Plasma acylcarnitines in melanoma xenograft-bearing mice on control or ketogenic diets

Mice bearing one of four human melanoma xenografts were fed a control diet, a long-chain triglyceride ketogenic diet, or a ketogenic diet with added C8 and C10 medium-chain triglycerides. Plasma acylcarnitines were quantified with a targeted LC-MS/MS assay. Acylcarnitines carry fatty acids into mitochondria for beta-oxidation, and their profile reflects how fats and branched-chain amino acids are being broken down.

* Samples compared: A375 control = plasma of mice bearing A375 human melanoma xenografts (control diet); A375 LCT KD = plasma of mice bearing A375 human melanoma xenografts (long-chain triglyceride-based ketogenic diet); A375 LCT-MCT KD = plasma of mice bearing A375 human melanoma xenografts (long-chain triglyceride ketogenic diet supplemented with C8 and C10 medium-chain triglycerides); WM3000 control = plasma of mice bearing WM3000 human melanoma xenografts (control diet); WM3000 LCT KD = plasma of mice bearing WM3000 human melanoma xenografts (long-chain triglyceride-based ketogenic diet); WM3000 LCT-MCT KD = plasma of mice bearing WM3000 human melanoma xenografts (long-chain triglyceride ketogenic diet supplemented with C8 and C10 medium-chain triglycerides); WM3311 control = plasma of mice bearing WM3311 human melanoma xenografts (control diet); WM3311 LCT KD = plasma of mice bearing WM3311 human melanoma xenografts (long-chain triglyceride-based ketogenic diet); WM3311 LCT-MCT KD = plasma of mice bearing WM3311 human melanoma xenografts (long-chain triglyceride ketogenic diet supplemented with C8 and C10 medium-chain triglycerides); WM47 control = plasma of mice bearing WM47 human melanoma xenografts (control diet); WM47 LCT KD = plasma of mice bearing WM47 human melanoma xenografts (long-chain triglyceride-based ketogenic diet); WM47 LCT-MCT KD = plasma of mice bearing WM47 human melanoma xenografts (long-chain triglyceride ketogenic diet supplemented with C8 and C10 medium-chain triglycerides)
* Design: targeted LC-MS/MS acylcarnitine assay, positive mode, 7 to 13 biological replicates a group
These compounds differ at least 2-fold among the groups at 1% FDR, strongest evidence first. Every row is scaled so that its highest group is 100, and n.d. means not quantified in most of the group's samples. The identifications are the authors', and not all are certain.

metabolite,A375 control,A375 LCT KD,A375 LCT-MCT KD,WM3000 control,WM3000 LCT KD,WM3000 LCT-MCT KD,WM3311 control,WM3311 LCT KD,WM3311 LCT-MCT KD,WM47 control,WM47 LCT KD,WM47 LCT-MCT KD
CAR DC5:0;3Me,20,31,42,15,31,52,21,100,79,19,58,66
CAR 4:0;OH,22,55,70,12,29,64,28,93,74,38,86,100
CAR 18:0,29,93,65,25,89,68,25,75,62,30,100,65
CAR DC3:0,27,30,43,22,26,47,80,100,77,53,55,60
CAR DC5:0,25,41,65,19,33,100,35,75,72,33,69,55
CAR 10:0,23,27,66,33,28,87,27,25,100,30,30,91
CAR 4:0,87,42,79,85,22,61,67,34,55,100,31,60
CAR 2:0,37,57,82,27,28,63,39,32,57,59,66,100
CAR 18:2,52,93,92,38,70,73,36,89,60,53,100,75
Isovalerylcarnitine,54,52,59,43,27,51,57,43,50,81,73,100
CAR 16:0;OH,52,100,77,35,61,78,50,96,61,46,83,61
CAR 4:0;DC,37,41,45,31,31,62,80,100,91,42,65,68
CAR 16:1;OH,50,62,59,31,34,44,43,100,62,44,69,62
Carnitine,62,55,81,65,41,91,89,52,74,100,52,82
CAR 8:0,43,43,71,45,36,77,37,36,100,39,39,93
CAR 5:0,50,60,75,50,40,80,85,80,100,85,80,90
CAR 6:0,77,50,100,58,34,80,39,36,96,65,45,89
CAR 12:0;OH,45,55,73,41,36,59,50,100,77,59,100,100
CAR 3:0,44,49,78,38,33,79,65,65,93,74,65,100
Isobutyrylcarnitine,47,44,40,44,29,46,68,48,50,100,47,51

Octanoyl- and decanoylcarnitine (CAR 8:0 and CAR 10:0) are highest in the groups supplemented with medium-chain triglycerides, which matches the dietary C8 and C10. Hydroxybutyrylcarnitine (CAR 4:0;OH), which is linked to ketone bodies, is higher on the ketogenic diets than on the control diet in most lines.